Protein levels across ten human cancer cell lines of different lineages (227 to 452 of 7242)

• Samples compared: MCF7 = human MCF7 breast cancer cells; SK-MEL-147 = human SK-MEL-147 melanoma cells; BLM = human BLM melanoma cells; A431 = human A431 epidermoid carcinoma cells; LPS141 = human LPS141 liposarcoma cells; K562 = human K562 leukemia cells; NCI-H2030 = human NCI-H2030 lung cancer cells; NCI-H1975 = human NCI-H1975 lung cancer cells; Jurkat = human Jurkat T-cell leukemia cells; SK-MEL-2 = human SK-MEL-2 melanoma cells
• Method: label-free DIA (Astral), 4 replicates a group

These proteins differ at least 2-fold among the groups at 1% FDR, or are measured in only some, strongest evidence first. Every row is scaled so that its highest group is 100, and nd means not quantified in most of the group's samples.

| gene | description | MCF7 | SK-MEL-147 | BLM | A431 | LPS141 | K562 | NCI-H2030 | NCI-H1975 | Jurkat | SK-MEL-2 |
| --- | --- | --- | --- | --- | --- | --- | --- | --- | --- | --- | --- |
| TST | Thiosulfate sulfurtransferase | 100 | 7 | 15 | 24 | 18 | 30 | 60 | 76 | 4 | 7 |
| ADGRE5 | Adhesion G protein-coupled receptor E5 | 6 | 32 | 39 | 31 | 41 | 11 | 47 | 100 | 18 | 29 |
| KRT19 | Keratin, type I cytoskeletal 19 | 100 | <1 | nd | 24 | nd | 5 | nd | 17 | nd | nd |
| CEMIP2 | Cell surface hyaluronidase CEMIP2 | 12 | 20 | 15 | 5 | 27 | 7 | 27 | 27 | nd | 100 |
| PARP4 | Protein mono-ADP-ribosyltransferase PARP4 | 26 | 91 | 72 | 50 | 100 | 8 | 78 | 83 | 25 | 28 |
| SFXN3 | Sideroflexin-3 | 8 | 100 | 32 | 7 | 21 | nd | 23 | 45 | 19 | 77 |
| TSPYL1 | Testis-specific Y-encoded-like protein 1 | 19 | 15 | 27 | 13 | 21 | 6 | 100 | 11 | 18 | 11 |
| INF2 | Inverted formin-2 | 100 | 39 | 71 | 50 | 31 | 9 | 70 | 39 | 8 | 45 |
| UTRN | Utrophin | 15 | 27 | 65 | 30 | 55 | 8 | 100 | 79 | 12 | 56 |
| YES1 | Tyrosine-protein kinase Yes | 54 | 23 | 36 | 100 | 46 | 66 | 65 | 53 | 5 | 41 |
| GNB1L | Guanine nucleotide-binding protein subunit beta-like protein 1 | 8 | 6 | 13 | 38 | 20 | 100 | 11 | 33 | 30 | 25 |
| RNASET2 | Ribonuclease T2 | 93 | 6 | 7 | 24 | 6 | 100 | 15 | 17 | 30 | 25 |
| DSG2 | Desmoglein-2 | 27 | 22 | nd | 100 | 37 | 9 | 6 | 31 | 12 | nd |
| GSE1 | Genetic suppressor element 1 | 39 | 5 | 14 | 15 | 13 | 100 | 39 | 24 | 39 | 10 |
| SPTAN1 | Spectrin alpha chain, non-erythrocytic 1 | 44 | 40 | 41 | 54 | 78 | 8 | 82 | 79 | 100 | 84 |
| HEATR6 | HEAT repeat-containing protein 6 | 100 | 11 | 13 | 6 | 15 | 7 | 9 | 10 | 7 | 7 |
| AKR1C2/AKR1C1 | Aldo-keto reductase family 1 member C2 | 49 | nd | nd | 2 | 2 | 100 | nd | <1 | nd | nd |
| PXN | Paxillin | 81 | 65 | 93 | 100 | 58 | 37 | 36 | 65 | 9 | 71 |
| CTSB | Cathepsin B | 13 | 32 | 37 | 10 | 100 | 30 | 22 | 23 | 5 | 68 |
| ALDH5A1 | Succinate-semialdehyde dehydrogenase, mitochondrial | 100 | 13 | nd | 25 | 8 | 39 | 33 | 5 | 87 | 7 |
| ARMT1 | Damage-control phosphatase ARMT1 | 100 | 7 | 7 | 14 | 10 | 13 | 12 | 9 | 14 | 17 |
| GLS | Glutaminase kidney isoform, mitochondrial | 8 | 25 | 48 | 15 | 23 | 14 | 31 | 100 | 23 | 37 |
| SETD7 | Histone-lysine N-methyltransferase SETD7 | 100 | 94 | 65 | 60 | 75 | 6 | 14 | 48 | 54 | 9 |
| RAB4A | Ras-related protein Rab-4A | 100 | 17 | 6 | 32 | 41 | 56 | 26 | 55 | 37 | 59 |
| PRNP | Major prion protein | 4 | 57 | 64 | 52 | 63 | 5 | 19 | 100 | 11 | 45 |
| SH3KBP1 | SH3 domain-containing kinase-binding protein 1 | 9 | 58 | 27 | 30 | 43 | nd | 9 | 100 | 46 | 78 |
| DST | Dystonin | 15 | 52 | 100 | 16 | 47 | 6 | 89 | 43 | 5 | 58 |
| ASL | Argininosuccinate lyase | 100 | 18 | 16 | 38 | 33 | 48 | 53 | 46 | 9 | 22 |
| ARHGEF2 | Rho guanine nucleotide exchange factor 2 | 9 | 98 | 64 | 27 | 100 | 99 | 52 | 43 | 63 | 52 |
| GPAT3 | Glycerol-3-phosphate acyltransferase 3 | 7 | 77 | 20 | 12 | 23 | 31 | 100 | 27 | 14 | 44 |
| DPYSL3 | Dihydropyrimidinase-related protein 3 | nd | 75 | 37 | nd | 100 | nd | 2 | 3 | nd | 67 |
| IRS2 | Insulin receptor substrate 2 | 6 | 16 | 4 | 9 | 100 | 9 | nd | 11 | nd | 23 |
| KEAP1 | Kelch-like ECH-associated protein 1 | 15 | 10 | 14 | 16 | 13 | 20 | 12 | 100 | 20 | 6 |
| PDLIM1 | PDZ and LIM domain protein 1 | 51 | 27 | 46 | 71 | 65 | 43 | 59 | 100 | 30 | 9 |
| NIBAN2 | Protein Niban 2 | 71 | 73 | 100 | 51 | 61 | 31 | 41 | 82 | 6 | 70 |
| GCLM | Glutamate--cysteine ligase regulatory subunit | 9 | 12 | 29 | 100 | 50 | 34 | 71 | 20 | 17 | 20 |
| S100A4 | Protein S100-A4 | nd | nd | 3 | 7 | nd | 2 | 3 | 91 | 4 | 100 |
| S100A10 | Protein S100-A10 | 83 | 83 | 39 | 39 | 52 | nd | 92 | 100 | 3 | 27 |
| GLA | Alpha-galactosidase A | 83 | 8 | 8 | 36 | 21 | 8 | 100 | 20 | 23 | 41 |
| ENAH | Protein enabled homolog | 26 | 29 | 17 | 48 | 39 | nd | 48 | 100 | 7 | 42 |
| PHLDA1 | Pleckstrin homology-like domain family A member 1 | 2 | 4 | 9 | 100 | 7 | nd | 10 | 4 | nd | 7 |
| SERPINB8 | Serpin B8 | 5 | 76 | 79 | 40 | 87 | nd | 100 | 24 | 42 | 54 |
| ARPC1A | Actin-related protein 2/3 complex subunit 1A | 44 | 100 | 70 | 41 | 96 | 5 | 25 | 38 | 16 | 21 |
| LAMB1 | Laminin subunit beta-1 | 11 | 27 | 32 | 43 | 100 | 4 | 63 | nd | 8 | 19 |
| PAWR | PRKC apoptosis WT1 regulator protein | 100 | 74 | 4 | 62 | 47 | nd | 38 | 64 | 6 | 12 |
| ASMTL | Probable bifunctional dTTP/UTP pyrophosphatase/methyltransferase protein | 49 | 11 | 51 | 31 | 14 | 24 | 100 | 58 | 32 | 9 |
| HMGA2 | High mobility group protein HMGI-C | nd | 12 | 7 | 9 | 100 | nd | <1 | 1 | nd | 10 |
| CRYZ | Quinone oxidoreductase | 31 | 75 | 38 | 14 | 59 | 100 | 89 | 9 | 67 | 54 |
| GBP1 | Guanylate-binding protein 1 | nd | 6 | 6 | 100 | 32 | nd | nd | 44 | 33 | 8 |
| MYO6 | Unconventional myosin-VI | 100 | 19 | 38 | 90 | 41 | 10 | 20 | nd | nd | 10 |
| LMO7 | LIM domain only protein 7 | 11 | 20 | 58 | 7 | 100 | nd | nd | 7 | 11 | 19 |
| MCAM | Cell surface glycoprotein MUC18 | nd | 100 | 28 | nd | 13 | 40 | nd | 35 | 4 | 89 |
| HTATIP2 | Protein HTATIP2 | 94 | 38 | 70 | 84 | 12 | 100 | 7 | 74 | nd | 57 |
| MYO1C | Unconventional myosin-Ic | 70 | 39 | 100 | 44 | 49 | 10 | 93 | 64 | 12 | 46 |
| PPP1R3D | Protein phosphatase 1 regulatory subunit 3D | 100 | 17 | 8 | 15 | 15 | 10 | 42 | 23 | 7 | 32 |
| RAB3B | Ras-related protein Rab-3B | 3 | nd | 100 | 39 | 77 | 3 | 3 | nd | nd | 4 |
| MOV10 | Helicase MOV-10 | 38 | 10 | 12 | 100 | 32 | 61 | 51 | 18 | 65 | 50 |
| PLXNB2 | Plexin-B2 | 23 | 25 | 11 | 100 | 30 | 14 | 25 | 31 | nd | 3 |
| FSTL1 | Follistatin-related protein 1 | nd | 3 | 44 | 20 | 100 | nd | nd | 19 | nd | 3 |
| KRT7 | Keratin, type II cytoskeletal 7 | <1 | nd | nd | 100 | <1 | nd | nd | 48 | nd | nd |
| CLCC1 | Chloride channel CLIC-like protein 1 | 39 | 15 | 32 | 100 | 50 | 62 | 22 | 36 | 8 | 48 |
| ETHE1 | Persulfide dioxygenase ETHE1, mitochondrial | 21 | 26 | 36 | 100 | 41 | 14 | 94 | 9 | 17 | 57 |
| EPB41 | Protein 4.1 | 10 | 8 | nd | 14 | 13 | 100 | 6 | 9 | 27 | 13 |
| OCIAD2 | OCIA domain-containing protein 2 | 42 | 64 | 33 | 100 | 92 | nd | 5 | 56 | 91 | 29 |
| CHST14 | Carbohydrate sulfotransferase 14 | 32 | 42 | 29 | 50 | 100 | 7 | 71 | 26 | 13 | 25 |
| PPIC | Peptidyl-prolyl cis-trans isomerase C | 100 | 15 | 22 | 35 | 43 | 3 | 26 | 26 | nd | nd |
| FECH | Ferrochelatase, mitochondrial | 40 | 14 | 28 | 23 | 16 | 69 | 100 | 10 | 74 | 20 |
| THY1 | Thy-1 membrane glycoprotein | nd | <1 | nd | nd | 100 | nd | nd | nd | 11 | <1 |
| PIR | Pirin | 20 | 4 | 5 | 38 | 15 | 5 | 100 | 15 | nd | 82 |
| PPM1F | Protein phosphatase 1F | 5 | 24 | 25 | 21 | 22 | 100 | 40 | 21 | 25 | 11 |
| CALB2 | Calretinin | nd | 15 | 9 | 26 | 100 | nd | 97 | 78 | nd | 13 |
| ALDH3A2 | Aldehyde dehydrogenase family 3 member A2 | 39 | 10 | 11 | 22 | 13 | nd | 100 | 29 | 14 | 47 |
| HLA-A | HLA class I histocompatibility antigen, A alpha chain | 9 | 50 | 18 | 100 | 82 | nd | 92 | 61 | 34 | 64 |
| RDX | Radixin | 100 | 36 | 45 | 29 | 42 | 30 | 33 | 52 | 7 | 34 |
| KCNAB2 | Voltage-gated potassium channel subunit beta-2 | 9 | nd | 7 | 25 | 10 | 4 | 7 | 8 | 100 | 23 |
| NIBAN1 | Protein Niban 1 | nd | 24 | 38 | 59 | 100 | 42 | 11 | nd | nd | 10 |
| TAP1 | Antigen peptide transporter 1 | 20 | 35 | 8 | 41 | 28 | 5 | 100 | 56 | 55 | 33 |
| PYCR1 | Pyrroline-5-carboxylate reductase 1, mitochondrial | 34 | 12 | 10 | 23 | 26 | 100 | 47 | 17 | 20 | 15 |
| ATP13A1 | Endoplasmic reticulum transmembrane helix translocase | 95 | 72 | 27 | 10 | 69 | 45 | 24 | 100 | 67 | 89 |
| LAMC1 | Laminin subunit gamma-1 | 5 | 24 | 36 | 32 | 100 | nd | 35 | 15 | nd | 7 |
| PCK2 | Phosphoenolpyruvate carboxykinase [GTP], mitochondrial | 88 | 16 | 15 | 41 | 30 | 100 | 61 | 15 | 31 | 9 |
| DPH5 | Diphthine methyl ester synthase | 7 | 20 | 57 | 100 | 50 | 35 | 20 | 18 | 28 | 36 |
| P3H1 | Prolyl 3-hydroxylase 1 | 10 | 51 | 58 | 24 | 100 | 32 | 46 | 64 | 19 | 80 |
| ITGB1 | Integrin beta-1 | 20 | 82 | 72 | 62 | 86 | 17 | 100 | 56 | 8 | 37 |
| FAM83H | Protein FAM83H | 100 | nd | 11 | 29 | nd | 4 | 29 | 14 | nd | nd |
| ITGA2 | Integrin alpha-2 | 81 | 73 | 74 | 91 | 100 | nd | 80 | 40 | 7 | 50 |
| RNF213 | E3 ubiquitin-protein ligase RNF213 | 31 | 10 | 19 | 54 | 19 | 19 | 43 | 22 | 100 | 17 |
| ALCAM | CD166 antigen | 37 | 53 | 100 | 59 | 56 | nd | 15 | 41 | 7 | 52 |
| NUP210 | Nuclear pore membrane glycoprotein 210 | 58 | 7 | nd | 35 | nd | 80 | 61 | 6 | 100 | 25 |
| DIAPH3 | Protein diaphanous homolog 3 | 9 | 18 | 100 | 51 | 40 | 59 | 54 | 26 | 42 | 12 |
| H1-0 | Histone H1.0 | 100 | 45 | 17 | 35 | 41 | nd | 33 | 23 | 2 | nd |
| TP53 | Cellular tumor antigen p53 | 2 | 2 | 8 | 22 | 3 | nd | 17 | 100 | nd | 9 |
| GMPR2 | GMP reductase 2 | 46 | 59 | 11 | 27 | 34 | 22 | 100 | 32 | 52 | 58 |
| RAB3D | Ras-related protein Rab-3D | 100 | 2 | nd | 15 | nd | nd | 44 | 14 | 8 | nd |
| ABCD3 | ATP-binding cassette sub-family D member 3 | 11 | 16 | 16 | 100 | 28 | 12 | 20 | 22 | 29 | 23 |
| RPS6KA5 | Ribosomal protein S6 kinase alpha-5 | 23 | 15 | 13 | 17 | 11 | 8 | 13 | 6 | 17 | 100 |
| EPHA2 | Ephrin type-A receptor 2 | 15 | 69 | 96 | 67 | 100 | nd | 37 | 51 | nd | 11 |
| CHM | Rab proteins geranylgeranyltransferase component A 1 | 28 | 41 | 36 | 42 | 51 | 4 | 100 | 91 | 34 | 62 |
| SLC44A2 | Choline transporter-like protein 2 | 100 | 4 | 1 | 46 | 3 | 6 | 6 | 29 | 3 | nd |
| IFI35 | Interferon-induced 35 kDa protein | 10 | 9 | 10 | 100 | 7 | 25 | 25 | 23 | 20 | 31 |
| DSP | Desmoplakin | 76 | 7 | nd | 100 | 8 | nd | 2 | 58 | 2 | nd |
| SLC16A3 | Monocarboxylate transporter 4 | 12 | 64 | 100 | 44 | 44 | nd | nd | 97 | 6 | nd |
| AFDN | Afadin | 46 | 21 | 41 | 67 | 65 | 100 | 52 | 57 | 10 | 45 |
| NAGLU | Alpha-N-acetylglucosaminidase | 100 | 21 | 14 | 59 | 24 | 19 | 46 | 25 | 5 | 54 |
| DHTKD1 | 2-oxoadipate dehydrogenase complex component E1 | 100 | 9 | 43 | 49 | 8 | 15 | 96 | 23 | 8 | 52 |
| INPP5F | Phosphatidylinositide phosphatase SAC2 | 11 | 10 | 9 | 10 | 12 | 6 | 17 | 13 | 5 | 100 |
| ATXN10 | Ataxin-10 | 11 | 18 | 31 | 100 | 24 | 26 | 41 | 28 | 37 | 12 |
| TJP2 | Tight junction protein 2 | 42 | 41 | 28 | 56 | 44 | 13 | 7 | 100 | 5 | 18 |
| RB1 | Retinoblastoma-associated protein | 41 | 96 | 72 | 52 | 51 | 41 | 42 | 11 | 100 | 61 |
| LANCL1 | Glutathione S-transferase LANCL1 | 11 | 15 | 16 | 14 | 12 | 15 | 100 | 14 | 20 | 16 |
| ALDH1A3 | Retinaldehyde dehydrogenase 3 | 1 | 100 | 3 | 63 | 11 | nd | nd | nd | nd | 5 |
| DHCR24 | Delta(24)-sterol reductase | 100 | 65 | 43 | 89 | 22 | 11 | 22 | 41 | 58 | 25 |
| KYNU | Kynureninase | 15 | 12 | 1 | 1 | nd | 1 | 100 | 3 | 2 | 19 |
| RPS6KB1 | Ribosomal protein S6 kinase beta-1 | 100 | 6 | 7 | 12 | 8 | 13 | 5 | 7 | 8 | 5 |
| CRTAP | Cartilage-associated protein | 9 | 43 | 50 | 23 | 100 | 19 | 46 | 80 | 11 | 56 |
| KCTD12 | BTB/POZ domain-containing protein KCTD12 | nd | 39 | 16 | 25 | 45 | nd | 4 | 100 | 39 | 6 |
| PDLIM5 | PDZ and LIM domain protein 5 | 19 | 38 | 100 | 25 | 95 | 45 | 67 | 47 | 11 | 27 |
| THEM6 | Protein THEM6 | 100 | 34 | 29 | 44 | 29 | 9 | 37 | 16 | 20 | 43 |
| HMGCS1 | Hydroxymethylglutaryl-CoA synthase, cytoplasmic | 41 | 79 | 15 | 86 | 33 | 12 | 24 | 21 | 100 | 11 |
| PALLD | Palladin | 12 | 21 | 37 | 20 | 100 | nd | 6 | 89 | 13 | 46 |
| PC | Pyruvate carboxylase, mitochondrial | 28 | 17 | 14 | 11 | 23 | 19 | 26 | 100 | 14 | 39 |
| APMAP | Adipocyte plasma membrane-associated protein | 93 | 93 | 58 | 45 | 66 | 11 | 46 | 77 | 34 | 100 |
| PTP4A2 | Protein tyrosine phosphatase type IVA 2 | 41 | 39 | 45 | 40 | 90 | 100 | 9 | 30 | 46 | 47 |
| LXN | Latexin | 100 | nd | 7 | nd | nd | nd | 67 | 14 | 2 | nd |
| QPRT | Nicotinate-nucleotide pyrophosphorylase [carboxylating] | 16 | nd | nd | nd | nd | 100 | nd | 2 | 11 | nd |
| CTSC | Dipeptidyl peptidase 1 | 11 | 75 | 62 | 55 | 7 | 100 | 61 | 81 | 56 | 88 |
| NDUFA4 | Cytochrome c oxidase subunit NDUFA4 | 100 | 44 | 64 | 28 | 41 | 10 | 7 | 43 | 40 | 45 |
| CAP2 | Adenylyl cyclase-associated protein 2 | 56 | 74 | 35 | 21 | 95 | nd | 100 | 89 | nd | 6 |
| CRKL | Crk-like protein | 19 | 19 | 18 | 30 | 25 | 100 | 25 | 20 | 30 | 10 |
| ANXA2/ANXA2P2 | Annexin A2 | 37 | 100 | 41 | 43 | 79 | 19 | 51 | 73 | 6 | 42 |
| CAVIN2 | Caveolae-associated protein 2 | nd | nd | 90 | 4 | 9 | 74 | 100 | 53 | nd | 6 |
| OPLAH | 5-oxoprolinase | 11 | nd | 6 | 14 | 7 | 100 | 5 | 30 | 33 | nd |
| PPCS | Phosphopantothenate--cysteine ligase | 98 | 43 | 61 | 100 | 49 | 10 | 54 | 42 | 40 | 55 |
| SH3BP1/BARGIN | SH3 domain-binding protein 1 | 25 | 24 | 8 | 100 | 43 | 53 | 17 | 7 | 29 | 21 |
| VAT1 | Synaptic vesicle membrane protein VAT-1 homolog | 28 | 18 | 23 | 12 | 49 | 40 | 29 | 27 | 44 | 100 |
| TRPV2 | Transient receptor potential cation channel subfamily V member 2 | nd | 29 | 8 | nd | 9 | 63 | nd | 6 | 10 | 100 |
| PAPSS2 | Bifunctional 3'-phosphoadenosine 5'-phosphosulfate synthase 2 | 67 | 8 | 10 | 26 | 69 | nd | 95 | 100 | 2 | 4 |
| NMI | N-myc-interactor | 12 | 11 | 13 | 100 | 13 | 26 | 27 | 24 | 28 | 28 |
| CAVIN3 | Caveolae-associated protein 3 | nd | 29 | 50 | 2 | 22 | nd | nd | 100 | nd | 6 |
| CAST | Calpastatin | 24 | 75 | 60 | 66 | 56 | 41 | 100 | 67 | 7 | 83 |
| KHDRBS3 | KH domain-containing, RNA-binding, signal transduction-associated protein 3 | nd | 23 | 15 | nd | 25 | nd | 6 | 5 | 29 | 100 |
| PALM2AKAP2 | PALM2-AKAP2 fusion protein | nd | 100 | 66 | 14 | 65 | nd | 12 | 65 | 12 | 31 |
| PCBP4 | Poly(rC)-binding protein 4 | 3 | 100 | 34 | nd | 8 | nd | 18 | 24 | 3 | 28 |
| GSR | Glutathione reductase, mitochondrial | 52 | 26 | 9 | 59 | 32 | 68 | 100 | 15 | 46 | 47 |
| CTBP2 | C-terminal-binding protein 2 | 92 | 68 | 60 | 64 | 73 | nd | 77 | 100 | 7 | 80 |
| STAT3 | Signal transducer and activator of transcription 3 | 23 | 12 | 34 | 47 | 31 | 29 | 100 | 31 | 27 | 14 |
| VPS13C | Intermembrane lipid transfer protein VPS13C | 18 | 26 | 11 | 25 | 46 | 15 | 20 | 17 | 100 | 20 |
| REXO2 | Oligoribonuclease, mitochondrial | 9 | 46 | 100 | 29 | 61 | 67 | 33 | 60 | 29 | 39 |
| MAGED2 | Melanoma-associated antigen D2 | 55 | 22 | 12 | 20 | 49 | 18 | 18 | 51 | 17 | 100 |
| OGA | Protein O-GlcNAcase | 49 | 41 | 54 | 47 | 45 | 53 | 45 | 100 | 12 | 52 |
| SWAP70 | Switch-associated protein 70 | 17 | 51 | 100 | 50 | 51 | 12 | 36 | 60 | 14 | 59 |
| ATAD3B | ATPase family AAA domain-containing protein 3B | 6 | 21 | 100 | 25 | 33 | 67 | 35 | 39 | 24 | 52 |
| FLNC | Filamin-C | nd | 94 | 100 | nd | 55 | 93 | 3 | 15 | nd | nd |
| CAPS | Calcyphosin | 21 | 100 | nd | nd | nd | nd | nd | 2 | nd | 14 |
| NMES1 | Normal mucosa of esophagus-specific gene 1 protein | nd | nd | nd | 14 | nd | nd | 100 | 1 | nd | nd |
| YOD1 | Ubiquitin thioesterase OTU1 | nd | 15 | 11 | 5 | 9 | 100 | 2 | 6 | 13 | 16 |
| PCYOX1L | Prenylcysteine oxidase 1-like | 100 | 18 | 6 | 36 | 63 | 29 | 53 | 34 | 56 | 75 |
| SNTB2 | Beta-2-syntrophin | 35 | 51 | 52 | 46 | 34 | 16 | 100 | 85 | 7 | 47 |
| PTK7 | Inactive tyrosine-protein kinase 7 | 8 | 21 | 16 | 100 | 69 | nd | 22 | 43 | 10 | nd |
| BAIAP2L1 | BAR/IMD domain-containing adapter protein 2-like 1 | 31 | 12 | 10 | 51 | 35 | 23 | 100 | 44 | nd | 27 |
| FBP1 | Fructose-1,6-bisphosphatase 1 | 100 | nd | nd | nd | nd | nd | nd | <1 | nd | nd |
| MAP2K3 | Dual specificity mitogen-activated protein kinase kinase 3 | 37 | 31 | 58 | 50 | 49 | 11 | 66 | 74 | 41 | 100 |
| DDB2 | DNA damage-binding protein 2 | 100 | 82 | 22 | 41 | 82 | 4 | 14 | 13 | 39 | 41 |
| SPATS2L | SPATS2-like protein | 38 | 73 | 65 | 66 | 100 | 15 | 33 | 75 | 12 | 28 |
| CTPS2 | CTP synthase 2 | 100 | 45 | 16 | 49 | 7 | 47 | 38 | 41 | nd | 16 |
| TAP2 | Antigen peptide transporter 2 | 18 | 34 | 11 | 38 | 29 | 7 | 100 | 52 | 51 | 35 |
| DCXR | L-xylulose reductase | 100 | 19 | 18 | 33 | 30 | 36 | 10 | 13 | 17 | 24 |
| FAM241A | Uncharacterized protein FAM241A | 100 | 27 | 70 | 31 | 28 | 35 | 23 | 52 | 17 | 8 |
| EEA1 | Early endosome antigen 1 | 34 | 57 | 34 | 42 | 29 | 24 | 14 | 36 | 13 | 100 |
| NMNAT1 | Nicotinamide/nicotinic acid mononucleotide adenylyltransferase 1 | 68 | 10 | 59 | 53 | 100 | 79 | 53 | 13 | 41 | 25 |
| ARHGAP12 | Rho GTPase-activating protein 12 | 55 | 54 | 46 | 51 | 22 | 14 | 100 | 27 | 7 | 44 |
| FAM114A1 | Protein NOXP20 | 36 | 25 | 67 | 40 | 42 | 7 | 81 | 71 | 26 | 100 |
| S100A16 | Protein S100-A16 | 100 | 30 | 35 | 56 | 9 | nd | nd | 16 | nd | 9 |
| REEP6 | Receptor expression-enhancing protein 6 | 77 | 4 | nd | 18 | 9 | 100 | 14 | 19 | 9 | 9 |
| CORO7 | Coronin-7 | 98 | 40 | 26 | 93 | 46 | 100 | 72 | 11 | 92 | 40 |
| SSH3 | Protein phosphatase Slingshot homolog 3 | 100 | 10 | 8 | 39 | 6 | nd | 34 | 74 | nd | 7 |
| LIMA1 | LIM domain and actin-binding protein 1 | 11 | 51 | 100 | 74 | 65 | 14 | 38 | 74 | 18 | 61 |
| UBAC1 | Ubiquitin-associated domain-containing protein 1 | 9 | 11 | 7 | 9 | 7 | 100 | 5 | 12 | 9 | 11 |
| RAI14 | Ankycorbin | 19 | 100 | 44 | 9 | 92 | 22 | 70 | 51 | nd | 31 |
| ARHGAP45 | Rho GTPase-activating protein 45 | nd | 4 | 2 | nd | 9 | 10 | nd | 19 | 100 | 8 |
| IFT27 | Intraflagellar transport protein 27 homolog | 51 | 6 | 4 | 50 | 84 | nd | 100 | 83 | 57 | nd |
| PPP1R13L | RelA-associated inhibitor | 71 | 48 | 33 | 100 | 33 | 12 | 57 | 31 | 12 | 31 |
| IGSF8 | Immunoglobulin superfamily member 8 | nd | 10 | 5 | 16 | 11 | 11 | 14 | 11 | 100 | 48 |
| CHMP1B | Charged multivesicular body protein 1b | 13 | 12 | 18 | 21 | 15 | 11 | 100 | 9 | 10 | 15 |
| SVIL | Supervillin | 52 | 18 | 10 | 53 | 41 | nd | 100 | 32 | 15 | 53 |
| EHD4 | EH domain-containing protein 4 | 44 | 95 | 72 | 91 | 100 | 13 | 36 | 59 | 15 | 74 |
| STUB1 | E3 ubiquitin-protein ligase CHIP | 100 | 34 | 17 | 41 | 13 | 44 | 50 | 38 | 29 | 97 |
| RAD50 | DNA repair protein RAD50 | 49 | 13 | 56 | 58 | 44 | 100 | 64 | 59 | 23 | 31 |
| GLUL | Glutamine synthetase | 14 | 7 | 35 | 17 | 16 | 100 | nd | 17 | 62 | 15 |
| SPART | Spartin | 8 | 100 | 36 | nd | 47 | 20 | 88 | 33 | 30 | 49 |
| RPRD1A | Regulation of nuclear pre-mRNA domain-containing protein 1A | 100 | 75 | 45 | 44 | 26 | 22 | 13 | 33 | 49 | 33 |
| ITGAV | Integrin alpha-V | 19 | 36 | 36 | 37 | 100 | 13 | 50 | 45 | nd | 92 |
| HECTD1 | E3 ubiquitin-protein ligase HECTD1 | 52 | 94 | 44 | 69 | 45 | 12 | 80 | 100 | 44 | 43 |
| GMFG | Glia maturation factor gamma | 8 | 7 | 11 | 2 | 6 | 43 | 11 | 6 | 100 | 5 |
| NME3 | Nucleoside diphosphate kinase 3 | 100 | 17 | 11 | 4 | 6 | 20 | 74 | 18 | nd | nd |
| CYB5A | Cytochrome b5 | 100 | 37 | 4 | 99 | 5 | 8 | 29 | 77 | 28 | 35 |
| GSTZ1 | Maleylacetoacetate isomerase | 100 | 5 | 6 | 65 | 16 | 12 | 57 | 44 | 25 | 41 |
| ANXA4 | Annexin A4 | 99 | 31 | 28 | 74 | 36 | 13 | 100 | 75 | 18 | 41 |
| SNCA | Alpha-synuclein | nd | 16 | nd | nd | 14 | 2 | nd | nd | nd | 100 |
| ASS1 | Argininosuccinate synthase | 14 | nd | nd | 48 | nd | 4 | nd | 100 | 14 | nd |
| GRK2 | Beta-adrenergic receptor kinase 1 | 60 | 33 | 13 | 28 | 39 | 48 | 31 | 90 | 100 | 12 |
| GATD3 | Glutamine amidotransferase-like class 1 domain-containing protein 3, mitochondrial | 100 | 14 | 9 | 33 | 21 | 66 | 49 | 26 | 41 | 47 |
| HOOK2 | Protein Hook homolog 2 | 100 | 7 | 10 | 50 | 10 | 13 | 26 | 29 | nd | 19 |
| UBE2S | Ubiquitin-conjugating enzyme E2 S | 8 | 52 | 100 | 20 | 69 | 17 | 33 | 38 | 37 | 42 |
| DAB2 | Disabled homolog 2 | 6 | 25 | 14 | nd | 100 | 16 | 7 | nd | 19 | 12 |
| TK1 | Thymidine kinase, cytosolic | 37 | 20 | 59 | 100 | 53 | 72 | 38 | 27 | 13 | 20 |
| GK/GK3 | Glycerol kinase | 8 | 22 | 20 | 13 | 14 | 43 | 31 | 36 | 27 | 100 |
| HLA-G | HLA class I histocompatibility antigen, alpha chain G | 8 | 33 | 3 | 87 | 58 | nd | 40 | 100 | 18 | 27 |
| BCAR3 | Breast cancer anti-estrogen resistance protein 3 | 5 | 17 | 100 | 71 | 25 | nd | 16 | 14 | nd | 15 |
| DHRS2 | Dehydrogenase/reductase SDR family member 2, mitochondrial | nd | nd | nd | nd | <1 | 6 | nd | 100 | nd | nd |
| ANPEP | Aminopeptidase N | nd | 35 | 35 | nd | 42 | 3 | nd | 100 | nd | nd |
| CBR1 | Carbonyl reductase [NADPH] 1 | 46 | 43 | 23 | 39 | 27 | 10 | 100 | 46 | nd | 76 |
| TAPBP | Tapasin | 40 | 39 | 11 | 78 | 36 | 13 | 100 | 66 | 57 | 47 |
| UBE2E2 | Ubiquitin-conjugating enzyme E2 E2 | 64 | 62 | 90 | 48 | 100 | 3 | 47 | 80 | 45 | 41 |
| SUN2 | SUN domain-containing protein 2 | 13 | 40 | 46 | 38 | 100 | 42 | 74 | 90 | 23 | 46 |
| GNS | N-acetylglucosamine-6-sulfatase | 56 | 31 | 31 | 38 | 44 | 18 | 38 | 32 | 12 | 100 |
| PEA15 | Astrocytic phosphoprotein PEA-15 | 21 | 100 | 100 | 36 | 67 | 16 | 23 | 73 | 14 | 34 |
| CKMT1A | Creatine kinase U-type, mitochondrial | 100 | nd | nd | 5 | 19 | 8 | nd | 4 | nd | 4 |
| BAX | Apoptosis regulator BAX | 56 | 100 | 57 | 51 | 96 | 29 | 59 | 47 | 7 | 36 |
| HK2 | Hexokinase-2 | 14 | 68 | 66 | 39 | 54 | 44 | 100 | 82 | 44 | 85 |
| XDH | Xanthine dehydrogenase/oxidase | nd | nd | nd | nd | nd | nd | 100 | nd | nd | <1 |
| MARS1 | Methionine--tRNA ligase, cytoplasmic | 17 | 23 | 16 | 24 | 100 | 40 | 20 | 14 | 23 | 22 |
| SPINT2 | Kunitz-type protease inhibitor 2 | 86 | nd | nd | 100 | nd | nd | 59 | 5 | 14 | nd |
| MB21D2 | Nucleotidyltransferase MB21D2 | 39 | 100 | 51 | 26 | 40 | nd | 17 | 27 | 8 | 15 |
| BDH1 | D-beta-hydroxybutyrate dehydrogenase, mitochondrial | 100 | 8 | 36 | 27 | 11 | nd | nd | 12 | 14 | 53 |
| BCAM | Basal cell adhesion molecule | 36 | 23 | 6 | 100 | 63 | nd | 64 | 15 | nd | nd |